**Hindbrain metabolites of wild-type and twitcher (Galc-deficient) mice at postnatal days 15 and 22, UPLC-MS positive mode**

Twitcher mice carry a naturally occurring mutation in Galc, the lysosomal galactosylceramidase that breaks down galactolipids such as galactosylceramide and psychosine. They are the standard model of Krabbe disease, a demyelinating leukodystrophy in which psychosine builds up. Whole hindbrains (pons, medulla, brainstem and cerebellum) were taken from mutant and wild-type C57BL/6N age-matched mice at day 15, before signs of disease, and at day 22, after early signs appear.

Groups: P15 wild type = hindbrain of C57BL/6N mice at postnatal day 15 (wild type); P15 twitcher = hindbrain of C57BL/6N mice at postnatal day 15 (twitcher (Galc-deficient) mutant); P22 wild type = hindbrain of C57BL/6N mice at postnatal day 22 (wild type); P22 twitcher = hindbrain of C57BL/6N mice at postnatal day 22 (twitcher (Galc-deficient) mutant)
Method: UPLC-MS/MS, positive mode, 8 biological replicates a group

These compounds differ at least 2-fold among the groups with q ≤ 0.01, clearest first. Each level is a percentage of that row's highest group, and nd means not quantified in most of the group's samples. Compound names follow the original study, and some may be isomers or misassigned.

| Name | P15 wild type | P15 twitcher | P22 wild type | P22 twitcher |
| --- | --- | --- | --- | --- |
| N-delta-Acetylornithine (tentative) | 19 | 28 | 100 | 91 |
| Threonine | 91 | 100 | 36 | 52 |
| Adenosine | 14 | 14 | 100 | 23 |
| Ophthalmic acid | 92 | 100 | 33 | 39 |
| Pro-Hyp-Pro | 99 | 100 | 31 | 45 |
| Spermine | 97 | 100 | 37 | 32 |
| Stachydrine | 43 | 37 | 100 | 94 |
| CAR 3:0 | 52 | 46 | 79 | 100 |
| Glycerophosphocholine | 44 | 33 | 100 | 73 |
| Hydroxybutyrylcarnitine (tentative) | 95 | 100 | 29 | 72 |
| Pyroglutamine (tentative) | 44 | 53 | 100 | 79 |

Age separates these molecules more than genotype does: threonine, ophthalmic acid, Pro-Hyp-Pro and spermine are higher at day 15 than day 22 in both genotypes, while N-acetylornithine and stachydrine rise with age. Adenosine stands out, being high in day-22 wild-type hindbrain but low in day-22 twitchers. Glycerophosphocholine is also lower in day-22 twitchers than in age-matched controls, which fits reduced phospholipid turnover.